# Lipidome of mouse bone marrow-derived macrophages across Toll-like receptor and interferon stimuli (rows 1–107 of 429)

Bone marrow-derived macrophages from wild-type C57BL/6J mice were left untreated or stimulated for 48 h with interferon-beta, interferon-gamma, a TLR3 ligand, a TLR4 ligand, or the TLR4 ligand plus interferon-gamma. TLR3 senses double-stranded RNA and TLR4 senses bacterial lipopolysaccharide; both drive inflammatory gene programmes and type I interferon production. Lipids were measured by shotgun lipidomics on a targeted direct-infusion platform, which reports triacylglycerols by total composition plus one identified fatty acyl chain.

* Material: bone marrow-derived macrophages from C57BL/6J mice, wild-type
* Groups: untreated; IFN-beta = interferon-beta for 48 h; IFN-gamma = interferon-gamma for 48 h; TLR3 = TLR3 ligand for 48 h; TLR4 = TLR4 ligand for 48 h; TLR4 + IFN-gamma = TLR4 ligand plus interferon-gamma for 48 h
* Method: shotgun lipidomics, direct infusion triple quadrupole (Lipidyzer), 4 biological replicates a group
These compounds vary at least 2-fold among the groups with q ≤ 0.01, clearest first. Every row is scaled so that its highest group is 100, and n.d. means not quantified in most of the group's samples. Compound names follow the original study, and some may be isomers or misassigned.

* TG 16:0_31:0: untreated = 2, IFN-beta = 7, IFN-gamma = 5, TLR3 = 16, TLR4 = 100, TLR4 + IFN-gamma = 58
* CE 20:1: untreated = 1, IFN-beta = 2, IFN-gamma = 15, TLR3 = 100, TLR4 = 22, TLR4 + IFN-gamma = 67
* CE 14:0: untreated = 2, IFN-beta = 4, IFN-gamma = 9, TLR3 = 55, TLR4 = 35, TLR4 + IFN-gamma = 100
* TG 18:0_31:0: untreated = 2, IFN-beta = 9, IFN-gamma = 6, TLR3 = 28, TLR4 = 100, TLR4 + IFN-gamma = 48
* TG 16:0_36:4: untreated = 2, IFN-beta = 4, IFN-gamma = 4, TLR3 = 22, TLR4 = 13, TLR4 + IFN-gamma = 100
* TG 14:0_33:0: untreated = 2, IFN-beta = 7, IFN-gamma = 8, TLR3 = 36, TLR4 = 100, TLR4 + IFN-gamma = 85
* TG 14:0_32:0: untreated = 2, IFN-beta = 8, IFN-gamma = 5, TLR3 = 25, TLR4 = 67, TLR4 + IFN-gamma = 100
* TG 16:0_33:0: untreated = 3, IFN-beta = 10, IFN-gamma = 7, TLR3 = 30, TLR4 = 100, TLR4 + IFN-gamma = 64
* TG 16:0_30:0: untreated = 2, IFN-beta = 9, IFN-gamma = 5, TLR3 = 23, TLR4 = 65, TLR4 + IFN-gamma = 100
* TG 20:4_32:0: untreated = 2, IFN-beta = 4, IFN-gamma = 3, TLR3 = 22, TLR4 = 15, TLR4 + IFN-gamma = 100
* TG 15:0_32:0: untreated = 3, IFN-beta = 11, IFN-gamma = 6, TLR3 = 22, TLR4 = 100, TLR4 + IFN-gamma = 81
* TG 14:0_30:0: untreated = 2, IFN-beta = 4, IFN-gamma = 4, TLR3 = 20, TLR4 = 48, TLR4 + IFN-gamma = 100
* CE 20:2: untreated = 2, IFN-beta = 2, IFN-gamma = 16, TLR3 = 100, TLR4 = 9, TLR4 + IFN-gamma = 39
* TG 16:0_30:1: untreated = 2, IFN-beta = 4, IFN-gamma = 5, TLR3 = 19, TLR4 = 32, TLR4 + IFN-gamma = 100
* TG 14:0_32:1: untreated = 2, IFN-beta = 6, IFN-gamma = 7, TLR3 = 25, TLR4 = 47, TLR4 + IFN-gamma = 100
* TG 18:1_31:0: untreated = 3, IFN-beta = 9, IFN-gamma = 12, TLR3 = 30, TLR4 = 100, TLR4 + IFN-gamma = 55
* CE 18:0: untreated = 3, IFN-beta = 4, IFN-gamma = 14, TLR3 = 100, TLR4 = 30, TLR4 + IFN-gamma = 93
* TG 16:0_31:1: untreated = 3, IFN-beta = 8, IFN-gamma = 14, TLR3 = 32, TLR4 = 100, TLR4 + IFN-gamma = 72
* TG 22:6_32:0: untreated = 2, IFN-beta = 6, IFN-gamma = 6, TLR3 = 51, TLR4 = 31, TLR4 + IFN-gamma = 100
* TG 18:0_33:0: untreated = 4, IFN-beta = 12, IFN-gamma = 8, TLR3 = 48, TLR4 = 100, TLR4 + IFN-gamma = 55
* TG 16:0_33:1: untreated = 3, IFN-beta = 8, IFN-gamma = 14, TLR3 = 32, TLR4 = 100, TLR4 + IFN-gamma = 51
* TG 14:0_33:1: untreated = 3, IFN-beta = 7, IFN-gamma = 17, TLR3 = 39, TLR4 = 100, TLR4 + IFN-gamma = 65
* TG 20:4_34:0: untreated = 4, IFN-beta = 6, IFN-gamma = 7, TLR3 = 53, TLR4 = 27, TLR4 + IFN-gamma = 100
* CE 18:1: untreated = 4, IFN-beta = 5, IFN-gamma = 22, TLR3 = 100, TLR4 = 31, TLR4 + IFN-gamma = 83
* TG 15:0_34:0: untreated = 4, IFN-beta = 12, IFN-gamma = 8, TLR3 = 33, TLR4 = 100, TLR4 + IFN-gamma = 71
* TG 18:0_30:0: untreated = 4, IFN-beta = 12, IFN-gamma = 7, TLR3 = 44, TLR4 = 70, TLR4 + IFN-gamma = 100
* TG 14:0_34:0: untreated = 4, IFN-beta = 11, IFN-gamma = 7, TLR3 = 45, TLR4 = 73, TLR4 + IFN-gamma = 100
* TG 22:6_33:1: untreated = 3, IFN-beta = 6, IFN-gamma = 24, TLR3 = 100, TLR4 = 68, TLR4 + IFN-gamma = 76
* TG 16:0_35:0: untreated = 5, IFN-beta = 12, IFN-gamma = 11, TLR3 = 55, TLR4 = 100, TLR4 + IFN-gamma = 76
* TG 22:6_34:0: untreated = 3, IFN-beta = 6, IFN-gamma = 7, TLR3 = 82, TLR4 = 31, TLR4 + IFN-gamma = 100
* TG 18:0_40:6: untreated = 3, IFN-beta = 4, IFN-gamma = 9, TLR3 = 100, TLR4 = 20, TLR4 + IFN-gamma = 40
* CE 22:5: untreated = 3, IFN-beta = 4, IFN-gamma = 19, TLR3 = 100, TLR4 = 8, TLR4 + IFN-gamma = 76
* TG 16:0_38:6: untreated = 3, IFN-beta = 6, IFN-gamma = 6, TLR3 = 44, TLR4 = 29, TLR4 + IFN-gamma = 100
* TG 14:0_34:1: untreated = 4, IFN-beta = 9, IFN-gamma = 9, TLR3 = 34, TLR4 = 57, TLR4 + IFN-gamma = 100
* TG 16:0_32:0: untreated = 5, IFN-beta = 16, IFN-gamma = 7, TLR3 = 30, TLR4 = 90, TLR4 + IFN-gamma = 100
* TG 16:0_38:5: untreated = 3, IFN-beta = 7, IFN-gamma = 7, TLR3 = 49, TLR4 = 28, TLR4 + IFN-gamma = 100
* TG 16:0_36:7: untreated = 5, IFN-beta = 13, IFN-gamma = 11, TLR3 = 56, TLR4 = 100, TLR4 + IFN-gamma = 76
* TG 16:1_30:0: untreated = 3, IFN-beta = 6, IFN-gamma = 6, TLR3 = 19, TLR4 = 41, TLR4 + IFN-gamma = 100
* TG 18:2_32:0: untreated = 4, IFN-beta = 7, IFN-gamma = 6, TLR3 = 30, TLR4 = 23, TLR4 + IFN-gamma = 100
* TG 22:5_34:0: untreated = 4, IFN-beta = 7, IFN-gamma = 9, TLR3 = 100, TLR4 = 37, TLR4 + IFN-gamma = 70
* TG 22:6_36:1: untreated = 4, IFN-beta = 5, IFN-gamma = 10, TLR3 = 100, TLR4 = 23, TLR4 + IFN-gamma = 72
* TG 16:0_32:1: untreated = 4, IFN-beta = 9, IFN-gamma = 8, TLR3 = 25, TLR4 = 55, TLR4 + IFN-gamma = 100
* TG 18:0_33:1: untreated = 4, IFN-beta = 10, IFN-gamma = 14, TLR3 = 53, TLR4 = 100, TLR4 + IFN-gamma = 50
* TG 16:0_36:3: untreated = 4, IFN-beta = 7, IFN-gamma = 9, TLR3 = 36, TLR4 = 20, TLR4 + IFN-gamma = 100
* TG 20:4_34:1: untreated = 4, IFN-beta = 5, IFN-gamma = 8, TLR3 = 37, TLR4 = 17, TLR4 + IFN-gamma = 100
* TG 18:1_30:0: untreated = 4, IFN-beta = 10, IFN-gamma = 10, TLR3 = 35, TLR4 = 60, TLR4 + IFN-gamma = 100
* TG 18:1_33:0: untreated = 5, IFN-beta = 11, IFN-gamma = 15, TLR3 = 53, TLR4 = 100, TLR4 + IFN-gamma = 65
* TG 22:6_34:1: untreated = 4, IFN-beta = 7, IFN-gamma = 11, TLR3 = 62, TLR4 = 24, TLR4 + IFN-gamma = 100
* TG 15:0_34:1: untreated = 5, IFN-beta = 12, IFN-gamma = 14, TLR3 = 34, TLR4 = 100, TLR4 + IFN-gamma = 88
* TG 22:5_32:0: untreated = 4, IFN-beta = 8, IFN-gamma = 9, TLR3 = 72, TLR4 = 38, TLR4 + IFN-gamma = 100
* TG 17:0_32:0: untreated = 5, IFN-beta = 17, IFN-gamma = 9, TLR3 = 43, TLR4 = 93, TLR4 + IFN-gamma = 100
* CE 17:0: untreated = 6, IFN-beta = 9, IFN-gamma = 18, TLR3 = 83, TLR4 = 37, TLR4 + IFN-gamma = 100
* TG 22:5_36:1: untreated = 4, IFN-beta = 5, IFN-gamma = 12, TLR3 = 100, TLR4 = 20, TLR4 + IFN-gamma = 42
* TG 15:0_32:1: untreated = 4, IFN-beta = 10, IFN-gamma = 12, TLR3 = 30, TLR4 = 82, TLR4 + IFN-gamma = 100
* TG 16:0_40:4: untreated = 5, IFN-beta = 7, IFN-gamma = 11, TLR3 = 100, TLR4 = 32, TLR4 + IFN-gamma = 80
* TG 16:0_32:2: untreated = 3, IFN-beta = 5, IFN-gamma = 8, TLR3 = 21, TLR4 = 29, TLR4 + IFN-gamma = 100
* TG 14:0_35:1: untreated = 5, IFN-beta = 11, IFN-gamma = 24, TLR3 = 73, TLR4 = 100, TLR4 + IFN-gamma = 83
* TG 14:0_34:2: untreated = 4, IFN-beta = 6, IFN-gamma = 11, TLR3 = 28, TLR4 = 36, TLR4 + IFN-gamma = 100
* TG 16:0_38:4: untreated = 5, IFN-beta = 8, IFN-gamma = 9, TLR3 = 59, TLR4 = 28, TLR4 + IFN-gamma = 100
* CE 20:3: untreated = 5, IFN-beta = 6, IFN-gamma = 21, TLR3 = 100, TLR4 = 8, TLR4 + IFN-gamma = 25
* TG 18:1_40:5: untreated = 4, IFN-beta = 5, IFN-gamma = 12, TLR3 = 100, TLR4 = 21, TLR4 + IFN-gamma = 41
* CE 15:0: untreated = 6, IFN-beta = 9, IFN-gamma = 17, TLR3 = 70, TLR4 = 42, TLR4 + IFN-gamma = 100
* TG 16:0_40:1: untreated = 6, IFN-beta = 7, IFN-gamma = 12, TLR3 = 100, TLR4 = 64, TLR4 + IFN-gamma = 97
* TG 16:0_40:5: untreated = 5, IFN-beta = 8, IFN-gamma = 11, TLR3 = 100, TLR4 = 35, TLR4 + IFN-gamma = 85
* TG 16:1_32:0: untreated = 5, IFN-beta = 11, IFN-gamma = 9, TLR3 = 23, TLR4 = 53, TLR4 + IFN-gamma = 100
* TG 18:0_36:4: untreated = 5, IFN-beta = 8, IFN-gamma = 10, TLR3 = 65, TLR4 = 31, TLR4 + IFN-gamma = 100
* TG 16:0_40:6: untreated = 5, IFN-beta = 7, IFN-gamma = 11, TLR3 = 78, TLR4 = 29, TLR4 + IFN-gamma = 100
* TG 15:0_36:1: untreated = 5, IFN-beta = 13, IFN-gamma = 14, TLR3 = 53, TLR4 = 100, TLR4 + IFN-gamma = 68
* TG 18:1_29:0: untreated = 3, IFN-beta = 9, IFN-gamma = 14, TLR3 = 35, TLR4 = 100, TLR4 + IFN-gamma = 76
* TG 16:0_35:1: untreated = 6, IFN-beta = 12, IFN-gamma = 19, TLR3 = 62, TLR4 = 100, TLR4 + IFN-gamma = 71
* TG 18:2_34:0: untreated = 5, IFN-beta = 9, IFN-gamma = 8, TLR3 = 47, TLR4 = 25, TLR4 + IFN-gamma = 100
* TG 16:1_31:0: untreated = 5, IFN-beta = 13, IFN-gamma = 13, TLR3 = 26, TLR4 = 100, TLR4 + IFN-gamma = 91
* TG 16:0_34:1: untreated = 6, IFN-beta = 14, IFN-gamma = 10, TLR3 = 33, TLR4 = 65, TLR4 + IFN-gamma = 100
* TG 14:0_36:1: untreated = 6, IFN-beta = 13, IFN-gamma = 13, TLR3 = 70, TLR4 = 71, TLR4 + IFN-gamma = 100
* TG 16:0_34:0: untreated = 8, IFN-beta = 22, IFN-gamma = 10, TLR3 = 49, TLR4 = 92, TLR4 + IFN-gamma = 100
* TG 18:1_40:4: untreated = 5, IFN-beta = 4, IFN-gamma = 13, TLR3 = 100, TLR4 = 17, TLR4 + IFN-gamma = 34
* TG 18:0_38:5: untreated = 6, IFN-beta = 8, IFN-gamma = 11, TLR3 = 100, TLR4 = 33, TLR4 + IFN-gamma = 72
* CE 16:0: untreated = 8, IFN-beta = 11, IFN-gamma = 16, TLR3 = 76, TLR4 = 42, TLR4 + IFN-gamma = 100
* TG 18:0_32:0: untreated = 9, IFN-beta = 22, IFN-gamma = 10, TLR3 = 57, TLR4 = 95, TLR4 + IFN-gamma = 100
* TG 18:1_40:1: untreated = 5, IFN-beta = 5, IFN-gamma = 15, TLR3 = 100, TLR4 = 33, TLR4 + IFN-gamma = 61
* TG 16:0_34:2: untreated = 5, IFN-beta = 8, IFN-gamma = 10, TLR3 = 24, TLR4 = 36, TLR4 + IFN-gamma = 100
* TG 18:0_36:3: untreated = 6, IFN-beta = 9, IFN-gamma = 12, TLR3 = 81, TLR4 = 27, TLR4 + IFN-gamma = 100
* TG 20:3_32:0: untreated = 5, IFN-beta = 8, IFN-gamma = 9, TLR3 = 56, TLR4 = 27, TLR4 + IFN-gamma = 100
* TG 20:1_30:0: untreated = 6, IFN-beta = 13, IFN-gamma = 16, TLR3 = 79, TLR4 = 91, TLR4 + IFN-gamma = 100
* TG 16:0_37:0: untreated = 6, IFN-beta = 14, IFN-gamma = 14, TLR3 = 75, TLR4 = 84, TLR4 + IFN-gamma = 100
* TG 18:1_36:4: untreated = 5, IFN-beta = 8, IFN-gamma = 10, TLR3 = 44, TLR4 = 20, TLR4 + IFN-gamma = 100
* TG 17:0_32:1: untreated = 6, IFN-beta = 11, IFN-gamma = 13, TLR3 = 37, TLR4 = 55, TLR4 + IFN-gamma = 100
* TG 18:0_32:1: untreated = 7, IFN-beta = 13, IFN-gamma = 12, TLR3 = 50, TLR4 = 62, TLR4 + IFN-gamma = 100
* TG 14:0_36:0: untreated = 7, IFN-beta = 17, IFN-gamma = 11, TLR3 = 83, TLR4 = 91, TLR4 + IFN-gamma = 100
* TG 20:0_32:0: untreated = 7, IFN-beta = 16, IFN-gamma = 10, TLR3 = 75, TLR4 = 90, TLR4 + IFN-gamma = 100
* TG 17:0_34:0: untreated = 8, IFN-beta = 21, IFN-gamma = 13, TLR3 = 62, TLR4 = 90, TLR4 + IFN-gamma = 100
* TG 22:4_34:0: untreated = 5, IFN-beta = 8, IFN-gamma = 10, TLR3 = 100, TLR4 = 34, TLR4 + IFN-gamma = 64
* TG 16:0_33:2: untreated = 5, IFN-beta = 11, IFN-gamma = 31, TLR3 = 55, TLR4 = 100, TLR4 + IFN-gamma = 82
* TG 14:0_36:2: untreated = 6, IFN-beta = 10, IFN-gamma = 18, TLR3 = 55, TLR4 = 54, TLR4 + IFN-gamma = 100
* TG 18:0_38:4: untreated = 7, IFN-beta = 7, IFN-gamma = 13, TLR3 = 100, TLR4 = 29, TLR4 + IFN-gamma = 63
* TG 18:1_30:1: untreated = 4, IFN-beta = 5, IFN-gamma = 11, TLR3 = 33, TLR4 = 32, TLR4 + IFN-gamma = 100
* TG 16:0_40:7: untreated = 4, IFN-beta = 6, IFN-gamma = 10, TLR3 = 60, TLR4 = 32, TLR4 + IFN-gamma = 100
* TG 20:4_36:1: untreated = 7, IFN-beta = 7, IFN-gamma = 16, TLR3 = 100, TLR4 = 31, TLR4 + IFN-gamma = 83
* TG 18:0_35:1: untreated = 8, IFN-beta = 16, IFN-gamma = 16, TLR3 = 91, TLR4 = 100, TLR4 + IFN-gamma = 81
* TG 18:0_38:6: untreated = 4, IFN-beta = 7, IFN-gamma = 8, TLR3 = 92, TLR4 = 31, TLR4 + IFN-gamma = 100
* TG 18:1_33:1: untreated = 6, IFN-beta = 11, IFN-gamma = 29, TLR3 = 58, TLR4 = 100, TLR4 + IFN-gamma = 57
* TG 18:2_36:0: untreated = 7, IFN-beta = 10, IFN-gamma = 9, TLR3 = 69, TLR4 = 25, TLR4 + IFN-gamma = 100
* TG 17:0_34:1: untreated = 7, IFN-beta = 15, IFN-gamma = 15, TLR3 = 48, TLR4 = 64, TLR4 + IFN-gamma = 100
* TG 16:1_33:0: untreated = 7, IFN-beta = 13, IFN-gamma = 16, TLR3 = 40, TLR4 = 85, TLR4 + IFN-gamma = 100
* TG 18:1_31:1: untreated = 5, IFN-beta = 11, IFN-gamma = 32, TLR3 = 58, TLR4 = 100, TLR4 + IFN-gamma = 73
* PE O-16:0/16:0: untreated = 24, IFN-beta = 29, IFN-gamma = 19, TLR3 = 9, TLR4 = 100, TLR4 + IFN-gamma = 18
* TG 16:1_32:1: untreated = 6, IFN-beta = 8, IFN-gamma = 13, TLR3 = 23, TLR4 = 39, TLR4 + IFN-gamma = 100

Triacylglycerols and cholesteryl esters make up most of the top rows and sit at only a few percent of their maximum in untreated cells. They peak after TLR4, TLR3 or combined TLR4 plus interferon-gamma stimulation, which fits the lipid-droplet storage known to follow macrophage activation. Several cholesteryl esters, including CE 20:1, CE 20:2 and CE 18:1, are highest after TLR3 stimulation, and phosphatidylcholines and phosphatidylethanolamines vary much less across conditions.